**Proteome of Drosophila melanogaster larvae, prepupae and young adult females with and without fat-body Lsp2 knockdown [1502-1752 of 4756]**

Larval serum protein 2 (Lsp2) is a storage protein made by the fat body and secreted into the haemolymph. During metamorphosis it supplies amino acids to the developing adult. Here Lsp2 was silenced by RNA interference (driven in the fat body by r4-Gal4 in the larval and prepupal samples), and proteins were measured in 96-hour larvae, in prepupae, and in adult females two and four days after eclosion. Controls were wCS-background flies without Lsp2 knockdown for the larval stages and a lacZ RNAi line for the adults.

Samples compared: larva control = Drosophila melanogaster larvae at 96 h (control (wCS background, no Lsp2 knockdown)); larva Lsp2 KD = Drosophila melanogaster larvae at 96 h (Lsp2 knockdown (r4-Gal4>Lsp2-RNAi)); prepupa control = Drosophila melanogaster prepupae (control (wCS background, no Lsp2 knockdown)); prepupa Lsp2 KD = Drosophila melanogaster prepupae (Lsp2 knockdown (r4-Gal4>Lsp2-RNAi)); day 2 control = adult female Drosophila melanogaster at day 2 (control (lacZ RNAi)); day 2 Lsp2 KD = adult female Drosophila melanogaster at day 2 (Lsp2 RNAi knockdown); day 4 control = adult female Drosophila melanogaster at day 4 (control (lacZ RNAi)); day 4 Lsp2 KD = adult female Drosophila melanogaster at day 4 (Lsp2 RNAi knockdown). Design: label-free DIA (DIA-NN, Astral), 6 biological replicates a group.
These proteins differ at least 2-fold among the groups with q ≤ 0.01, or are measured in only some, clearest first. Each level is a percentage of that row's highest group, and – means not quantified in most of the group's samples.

Gene,Name,larva control,larva Lsp2 KD,prepupa control,prepupa Lsp2 KD,day 2 control,day 2 Lsp2 KD,day 4 control,day 4 Lsp2 KD
Ids,Iduronate 2-sulfatase,–,–,25,14,71,74,100,99
Mhc,"Myosin heavy chain, muscle",31,100,80,50,27,22,14,19
Dip-B,"Dipeptidase B, isoform A",84,100,53,51,33,29,35,35
Treh,Trehalase,34,38,30,33,85,100,92,95
CG7397,"Uncharacterized protein, isoform E",–,–,20,15,88,92,86,100
ND-B22,NADH dehydrogenase [ubiquinone] 1 beta subcomplex subunit 9,50,40,41,29,96,100,92,97
GstE14,Glutathione S-transferase E14,–,–,17,14,85,66,100,65
Mul1,Mitochondrial E3 ubiquitin protein ligase 1,–,–,22,28,100,90,99,94
Ih,"I[[h]] channel, isoform E",–,–,21,28,100,85,80,81
ste24a,CAAX prenyl protease,30,26,98,100,35,39,40,42
eEF2,Eukaryotic translation elongation factor 2,100,96,60,44,36,31,43,43
Fatp1,Long-chain-fatty-acid--CoA ligase,39,31,42,34,85,99,100,96
Sgsh,N-sulfoglucosamine sulfohydrolase,14,–,100,80,12,11,15,10
BcDNA:RE63412,E2 ubiquitin-conjugating enzyme,30,33,40,34,95,100,89,87
Col4a1,Collagen alpha-1(IV) chain,40,100,20,43,24,26,15,20
bai,Transmembrane emp24 domain-containing protein bai,75,51,100,93,35,33,30,31
Mcr,LD23292p,31,36,35,35,92,91,93,100
baf,Barrier-to-autointegration factor,83,100,61,57,20,23,25,30
Ak3,"GTP:AMP phosphotransferase, mitochondrial",31,33,71,95,69,74,96,100
CG9588,26S proteasome non-ATPase regulatory subunit 9,65,62,90,100,35,39,32,30
Dmel\CG14298,GEO12059p1,52,–,11,–,99,73,84,100
Dmel\CG9673,trypsin,40,100,7,10,–,–,–,–
38C.55,Lysosomal Pro-X carboxypeptidase,74,63,100,83,28,28,35,33
GstE1,GH14654p,–,12,–,–,73,88,83,100
Gld,"Glucose dehydrogenase [FAD, quinone]",60,36,100,91,30,32,32,30
betaTub97EF,Tubulin beta chain,30,27,63,41,100,89,95,89
Hip1,Huntingtin interacting protein 1,95,100,78,85,32,31,39,38
Sams,S-adenosylmethionine synthase,100,88,89,62,34,39,29,31
Men-b,Malic enzyme,53,51,39,31,100,100,88,92
Tep3,TEP1-F,47,43,34,31,96,97,100,100
mRpL23,Large ribosomal subunit protein uL23m,29,27,36,35,84,77,100,87
Dmel\CG4611,RE45108p,89,100,51,51,34,33,22,24
mRpL37,Large ribosomal subunit protein mL37,98,100,48,42,30,30,39,36
GCR1,RE35358p,–,–,–,5,79,100,39,44
Dmel\CG11562,GEO07775p1,52,100,12,19,20,24,26,22
tzn,hydroxyacylglutathione hydrolase,88,100,43,47,32,31,42,38
anon-WO0153538.36,Acetyl-CoA hydrolase,39,40,34,32,89,100,91,95
sosie,RE05274p,–,48,16,10,98,71,100,99
Orct,Organic cation transporter protein,–,22,90,100,36,34,35,33
UQCR-6.4,GEO11443p1,–,–,36,32,94,100,81,79
HspB8,RE23625p,25,21,65,60,100,89,81,88
GCS2alpha,Glucosidase II subunit alpha,100,79,88,92,32,36,31,32
Dlc90F,Dynein light chain Tctex-type,48,55,100,93,21,22,28,27
hll,Long-chain-fatty-acid--CoA ligase heimdall,–,–,90,65,16,21,100,47
aux,non-specific serine/threonine protein kinase,96,100,55,59,31,33,29,32
Ssrp,FACT complex subunit Ssrp1,64,80,100,91,34,40,29,30
pdgy,Luciferin 4-monooxygenase,34,32,72,100,50,51,84,80
Ote,Otefin,27,25,58,54,98,77,88,100
Pisd,"Phosphatidylserine decarboxylase proenzyme, mitochondrial",56,70,43,54,91,100,34,31
Dmel\CG7656,FI11905p,44,38,93,100,28,25,23,24
ath,ATP-dependent RNA helicase DHX33,100,94,37,39,29,27,21,21
atilla,"Atilla, isoform B",88,79,41,21,83,94,93,100
SmB,Small nuclear ribonucleoprotein-associated protein B,33,26,72,55,100,82,91,95
ND-24,"NADH dehydrogenase (Ubiquinone) 24 kDa subunit, isoform A",100,88,42,29,40,41,43,41
Akt,RAC serine/threonine-protein kinase,7,15,93,100,58,61,46,49
Ykt6,LD34211p,31,43,41,100,51,48,49,50
ValRS,Valine--tRNA ligase,99,100,52,51,36,36,32,32
Dmel\CG6357,Cathepsin propeptide inhibitor domain-containing protein,–,–,18,24,75,72,96,100
Dmel\CG42307,GH15104p1,17,17,91,100,98,83,63,58
CAP,"CAP, isoform X",100,81,63,60,34,36,32,35
Dmel\CG6465,N-acyl-aliphatic-L-amino acid amidohydrolase,–,–,28,23,60,62,92,100
Dic1,BcDNA.GH02431,16,16,66,87,89,99,98,100
Vha55,V-type proton ATPase subunit B,32,30,96,100,87,83,78,84
lqf,"Liquid facets, isoform F",32,32,100,97,45,44,40,42
Ced-12,Ced-12,32,37,36,34,91,100,100,99
alpha-Man-IIb,Alpha-mannosidase,–,–,16,14,82,77,100,93
Dmel\CG10903,18S rRNA (guanine-N(7))-methyltransferase,–,–,93,100,20,25,26,25
retm,"Real-time, isoform B",–,–,20,18,97,79,100,100
Coq3,"Ubiquinone biosynthesis O-methyltransferase, mitochondrial",24,24,17,28,67,60,100,90
Vamp7,Vesicle-associated membrane protein 7,31,30,89,100,45,50,44,50
Spf30,Survival of motor neuron-related-splicing factor 30,100,92,47,48,34,31,29,33
Fkbp39,39 kDa FK506-binding nuclear protein,81,100,71,65,41,40,34,32
Paics,Bifunctional phosphoribosylaminoimidazole carboxylase/phosphoribosylaminoimidazole succinocarboxamide synthetase,31,32,100,74,64,65,97,75
Idh,Isocitrate dehydrogenase,100,94,67,61,34,32,42,36
NUCB1,Nucleobindin 1,100,100,79,68,33,36,32,32
CtsK2,RH39096p,40,32,100,64,35,33,37,32
AnxB10,Annexin B10,21,27,39,56,83,87,97,100
Dmel\CG1275,"Uncharacterized protein, isoform D",100,71,69,91,18,14,13,18
Nca,Neurocalcin homolog,27,–,28,29,87,100,96,99
mEFG1,"Elongation factor G, mitochondrial",43,48,31,33,100,100,100,93
Gs2,Glutamine synthetase 2 cytoplasmic,37,50,35,32,95,97,100,100
CaBP1,Protein disulfide-isomerase A6 homolog,87,93,100,83,38,39,36,32
Ankrd49,Ankyrin repeat domain-containing protein 49,75,100,59,43,32,33,27,28
whd,carnitine O-palmitoyltransferase,32,34,39,39,73,86,100,98
Cpsf6,Cleavage and polyadenylation specificity factor subunit 6,40,46,31,35,100,92,90,99
Dmel\CG1143,"Uncharacterized protein, isoform A",63,100,25,22,88,81,94,90
scny,Ubiquitin carboxyl-terminal hydrolase 36,100,82,80,78,14,14,14,16
Ns1,Guanine nucleotide-binding protein-like 3 homolog,97,100,65,61,36,35,31,31
Dmel\CG31195,MIP05539p,33,35,33,33,93,98,90,100
Dmel\CG1265,Solute carrier family 66 member 3,51,51,100,90,16,24,18,17
ND-MWFE,NADH dehydrogenase [ubiquinone] 1 alpha subcomplex subunit 1,–,–,25,22,100,89,71,70
Gar1,H/ACA ribonucleoprotein complex subunit 1,92,100,74,65,34,35,34,32
Cse1,Exportin-2,94,100,80,90,36,36,34,33
RpS4,Small ribosomal subunit protein eS4,31,24,100,75,58,66,58,54
Men,Malic enzyme,72,84,92,100,30,34,52,47
Pgant9,Putative polypeptide N-acetylgalactosaminyltransferase 9,61,54,89,100,26,27,27,30
BcDNA:GH04922,"Uncharacterized protein, isoform B",–,–,15,18,89,97,93,100
CCT3,T-complex protein 1 subunit gamma,81,100,41,36,36,36,34,32
deltaCOP,Coatomer subunit delta,36,33,95,100,36,39,38,39
SmF,Small nuclear ribonucleoprotein F,16,–,22,17,100,86,75,74
egr,Tumor necrosis factor family member eiger,22,41,63,100,16,16,15,16
Pka-R2,cAMP-dependent protein kinase type II regulatory subunit,39,35,38,30,97,96,98,100
Gart,Trifunctional purine biosynthetic protein adenosine-3,32,33,83,51,54,59,100,84
Rox8,FI04408p,30,25,74,65,84,83,94,100
gfzf,GST-containing FLYWCH zinc-finger protein,41,33,46,44,89,91,98,100
ctp,"Cut up, isoform F",–,–,28,22,100,91,79,78
Rpn3,Probable 26S proteasome non-ATPase regulatory subunit 3,96,95,96,100,33,37,41,41
Dmel\CG3420,RE40412p,100,100,33,29,73,76,71,64
CG17926,"Uncharacterized protein, isoform H",100,99,41,39,29,30,26,29
Dmel\CG7016,RE22192p,–,–,32,21,100,75,61,55
Dmel\CG12974,RE38102p,56,100,18,17,–,–,–,–
Vha100-1,V-type proton ATPase subunit a,34,33,46,47,100,100,97,99
Dmel\CG9917,FI17510p1,31,20,56,53,97,100,77,76
Dmel\CG8839,LD05247p,30,43,53,100,43,51,66,64
alphaTub84B/alphaTub84D,Tubulin alpha-1 chain,94,68,15,20,100,85,93,93
Tim8,Mitochondrial import inner membrane translocase subunit Tim8,25,25,49,40,100,90,95,88
Dmel\CG12480,"Uncharacterized protein, isoform B",37,100,13,10,–,–,–,–
Dmel\CG40470,FI02158p,–,–,23,23,66,90,97,100
cg2736,GH15894p,31,30,100,85,53,47,43,36
Cpr65Av,Cuticular protein 65Av,24,20,100,84,21,18,21,26
Tango1,Transport and Golgi organization protein 1,100,95,73,72,35,33,36,36
ND-B15,NADH dehydrogenase [ubiquinone] 1 beta subcomplex subunit 4,50,25,91,52,92,100,91,100
ND-23,NADH dehydrogenase (ubiquinone) 23 kDa subunit,63,62,34,27,100,89,87,86
Dmel\CG7025,Peptidase M14 carboxypeptidase A domain-containing protein,100,99,15,17,–,–,–,–
grass,Serine protease grass,23,29,37,100,71,83,65,70
SMC2,Structural maintenance of chromosomes protein,80,50,100,92,29,28,32,34
Rpt1,26S proteasome regulatory subunit 7,100,94,88,93,33,34,38,39
ebo,"Ellipsoid body open, isoform A",37,–,93,100,25,27,24,21
Dmel\CG10916,LD46221p,40,39,62,100,31,32,38,36
CHMP2B,Charged multivesicular body protein 2b,66,100,30,49,27,25,24,23
Had1,L-gulonate 3-dehydrogenase,71,100,97,64,32,27,67,40
RpS8,Small ribosomal subunit protein eS8,85,100,68,65,34,37,34,33
Rpn7,26S proteasome non-ATPase regulatory subunit 6,50,48,96,100,33,37,40,39
lace,serine C-palmitoyltransferase,85,100,69,80,31,32,25,26
Pdcd4,Programmed cell death protein 4,31,31,100,75,26,29,35,31
Dbct,Dihydrolipoamide acetyltransferase component of pyruvate dehydrogenase complex,84,82,79,100,27,37,42,40
Prestin,FI18412p1,67,100,42,45,27,26,28,27
Dmel\CG12071,"Uncharacterized protein, isoform D",–,–,18,16,99,90,98,100
oya,guanylate kinase,31,34,46,42,100,86,80,83
Mlc-c,"Myosin light chain cytoplasmic, isoform B",73,100,48,45,27,27,25,27
scaf,Inactive serine protease scarface,57,41,100,96,32,35,27,31
mRpL14,Large ribosomal subunit protein uL14m,100,91,48,36,28,27,37,29
Enoph,Enolase-phosphatase E1,29,31,55,54,87,86,96,100
sau,Golgi phosphoprotein 3 homolog sauron,100,94,54,72,34,34,25,26
btz,Protein CASC3,76,100,33,38,30,31,29,31
VhaM9.7-b,V-type proton ATPase subunit,82,87,100,63,17,18,17,19
Sccpdh1,AT14148p,24,20,38,29,68,79,100,95
IscU,Iron-sulfur cluster assembly enzyme IscU,56,100,19,22,26,22,28,32
BcDNA:RE30346,"Uncharacterized protein, isoform C",–,–,27,20,87,82,95,100
tmod,FI20012p1,43,47,27,22,100,83,63,76
thw,Thawb,35,27,85,100,28,25,24,23
Sec22,"Secretory 22, isoform B",37,24,96,100,51,50,49,50
Usp5,Ubiquitin carboxyl-terminal hydrolase,36,34,54,53,98,100,98,97
Ttc7,"Tetratricopeptide repeat domain 7, isoform A",47,53,34,38,95,100,89,95
Jhbp1,Juvenile hormone binding protein 1,–,–,18,22,73,100,62,87
scb,Integrin alpha-PS3,51,46,95,100,37,33,37,38
Gbp1,GEO12066p1,–,–,20,17,97,84,100,92
Cmpk,UMP-CMP kinase,86,100,28,29,42,42,40,40
alpha-Est1,Alpha-Esterase-1,100,81,49,50,40,40,33,29
hoe2,Hoepel2,–,–,17,16,91,96,100,95
Nacalpha,Nascent polypeptide-associated complex subunit alpha,55,61,100,95,35,37,36,34
Pdxk,Pyridoxal kinase,66,100,56,60,32,31,34,30
pinta,Retinol-binding protein pinta,–,–,26,23,100,82,89,61
Dmel\CG5080,LD34147p,32,31,49,100,73,59,72,63
Rbcn-3A,Rabconnectin-3A,47,45,34,36,100,96,98,100
BEST:GH09055,Zinc carboxypeptidase A 1,32,26,100,69,75,65,79,50
FOHSDR,GH01837p,30,27,54,59,89,78,100,100
Dmel\CG11034,Venom dipeptidyl peptidase 4,–,–,100,80,20,21,29,30
Dmel\CG1236,Glyoxylate reductase/hydroxypyruvate reductase,72,77,95,100,34,37,36,36
crim,UPAR/Ly6 domain-containing protein crim,24,24,54,49,85,89,87,100
SdhA,"Succinate dehydrogenase [ubiquinone] flavoprotein subunit, mitochondrial",82,100,32,29,43,42,46,46
Hsdl2,Hydroxysteroid dehydrogenase-like protein 2,33,22,50,48,97,100,96,93
CG33999,"N-acetylgalactosaminide beta-1,3-galactosyltransferase",58,100,13,17,–,12,–,8
Prip,"Prip, isoform A",–,–,100,85,20,20,24,16
ppl,"Glycine cleavage system H protein, mitochondrial",24,46,32,28,99,88,100,87
Trx2,Thioredoxin-2,73,100,27,29,33,36,32,32
Cdk2,Cyclin-dependent kinase 2,100,93,77,99,28,25,32,28
Dmel\CG10657,LD40136p,–,–,17,16,70,78,93,100
Sgs8,Salivary glue protein Sgs-8,20,–,100,79,–,–,8,5
Dmel\CG13059,Uncharacterized protein,–,–,45,42,100,94,23,22
CG13372,LD21943p,100,98,69,66,34,35,34,32
Rab10,Ras-related protein Rab-10,91,100,44,48,30,31,31,29
lqfR,"Liquid facets-Related, isoform D",100,94,89,81,34,34,33,32
Ufm1,Ubiquitin-fold modifier 1,–,–,23,27,100,81,74,68
ScsbetaA,Succinate--CoA ligase,54,51,37,34,94,92,100,100
Gmppa,Mannose-1-phosphate guanylyltransferase regulatory subunit alpha,100,100,53,52,35,31,30,34
Liprin-gamma,"Liprin-gamma, isoform E",–,53,20,20,92,91,100,97
FBgn 33734,LD23856p,61,100,25,29,39,43,38,38
Grasp65,Grasp65,–,–,100,86,29,34,29,31
RpL4,Large ribosomal subunit protein uL4,35,33,100,94,66,68,63,60
Jheh3,Epoxide hydrolase,100,44,35,40,–,–,10,–
RPA3,GEO08380p1,27,28,100,91,26,29,36,37
Dmel\CG12926,FI02944p,34,37,56,37,100,93,94,91
parvin,GH23568p,34,32,71,61,100,98,84,85
Dmel\CG4914,LP11612p,–,–,100,86,31,25,20,18
CG1961,apyrase,45,100,–,3,–,–,–,–
Dad1,Dolichyl-diphosphooligosaccharide--protein glycosyltransferase subunit DAD1,73,56,99,100,36,37,39,34
Nepl15,FI07649p,33,36,43,61,100,95,72,66
vkg,"Viking, isoform A",47,100,32,45,31,34,19,26
Dmel\CG5618,LP10922p,35,45,28,33,99,100,92,93
CK02656,"Uncharacterized protein, isoform B",73,100,66,78,34,37,30,32
Dmel\CG5126,LD42035p,87,100,63,67,34,36,32,35
RpS9,Small ribosomal subunit protein uS4,73,71,100,90,38,39,37,35
Coq4,"Ubiquinone biosynthesis protein COQ4 homolog, mitochondrial",51,61,32,38,90,89,100,100
sog,Dorsal-ventral patterning protein Sog,100,65,77,98,24,26,28,26
Arf6,ADP-ribosylation factor 6,–,–,19,22,98,100,92,90
ncm,Pre-mRNA-splicing factor CWC22 homolog,100,91,44,46,19,22,25,29
CG9132,NECAP-like protein CG9132,42,31,46,49,93,94,94,100
lincRNA.S5087,"Uncharacterized protein, isoform A",10,–,100,46,–,–,–,–
Phb2,Prohibitin,35,36,48,54,93,100,95,92
p24-1,"P24-related-1, isoform A",66,42,100,93,31,35,27,31
CG31879,LD45607p,80,100,31,38,36,35,36,34
Cont,Contactin,35,37,45,41,91,88,92,100
Dmel\CG14971,FI19868p1,44,27,79,100,22,27,17,19
Tre1,Protein trapped in endoderm-1,–,–,24,–,97,95,100,99
Vha26,V-type proton ATPase subunit E,82,100,56,55,38,36,35,38
PIP5K59B,"Phosphatidylinositol 4-phosphate 5-kinase 59B, isoform G",–,–,–,19,100,95,95,99
Dmel\CG14598,RE40156p,–,–,11,–,83,74,100,99
RpS2,Small ribosomal subunit protein uS5,85,100,37,32,57,63,56,51
Ae2,Anion exchange protein,100,99,39,39,36,37,35,38
Mfe2,Peroxisomal multifunctional enzyme type 2,79,60,100,78,34,35,39,38
Nepl4,Neprilysin-like 4,–,100,15,67,43,47,25,30
BubR1,Bub1-related kinase,68,64,98,100,–,–,–,15
Ube2W,N-terminal E2 ubiquitin-conjugating enzyme,–,–,23,13,68,60,100,90
Heatr1,HEAT repeat-containing protein 1 homolog,96,100,64,63,31,34,29,29
Dmel\CG9265,FI23927p1,72,100,44,31,14,–,–,–
Top1,DNA topoisomerase I,98,100,56,59,41,43,34,33
Abi,"Abelson interacting protein, isoform D",33,34,34,32,100,91,92,98
ND-B14,NADH dehydrogenase [ubiquinone] 1 alpha subcomplex subunit 6,27,25,100,69,74,61,92,76
Tpc1,Mitochondrial thiamine pyrophosphate carrier,27,37,32,79,93,90,96,100
CG12375,Beta-lactamase-like protein 2 homolog,100,84,22,17,33,39,42,41
Tango2,Transport and Golgi organization protein 2,–,28,100,78,26,24,29,28
Fib,rRNA 2'-O-methyltransferase fibrillarin,73,62,100,84,45,41,33,33
ND-SGDH,"NADH dehydrogenase [ubiquinone] 1 beta subcomplex subunit 5, mitochondrial",35,33,59,41,86,91,100,100
Ggt-1,"Gamma-glutamyl transpeptidase, isoform A",56,–,91,100,18,21,22,23
ND-B14.5A,NADH dehydrogenase [ubiquinone] 1 alpha subcomplex subunit 7,49,34,50,35,100,94,91,87
Pgls,Probable 6-phosphogluconolactonase,37,34,86,82,98,100,99,82
Acsf2,"Medium-chain acyl-CoA ligase ACSF2, mitochondrial",98,100,38,35,70,64,65,51
Noc1,Nucleolar complex protein 1,100,90,62,54,29,31,29,27
anon-WO0172774.138,GM09977p,37,35,86,90,100,98,98,98
ATbp,AT-rich binding protein,–,–,–,11,100,86,61,75
Dmel\CG17928,Cytochrome b5-related protein,100,71,51,38,27,28,40,34
Gp210,Nuclear pore membrane glycoprotein 210,35,35,67,63,100,97,92,98
Pfdn1,GEO07746p1,97,100,29,29,33,32,40,38
EG:63B12.11,GEO02601p1,79,100,97,76,18,17,25,20
Argl,"Argininosuccinate lyase, isoform B",46,35,100,61,31,33,66,50
Dmel\CG9331,Glyoxylate reductase/hydroxypyruvate reductase,38,33,100,95,47,47,61,49
STUB1,E3 ubiquitin-protein ligase CHIP,41,35,36,38,66,69,96,100
Iqsec,FI21420p1,34,35,39,40,94,96,98,100
Dmel\CG9304,"Uncharacterized protein, isoform A",–,–,26,27,99,100,93,100
phtm,Cytochrome P450 306a1,–,–,98,100,18,20,20,23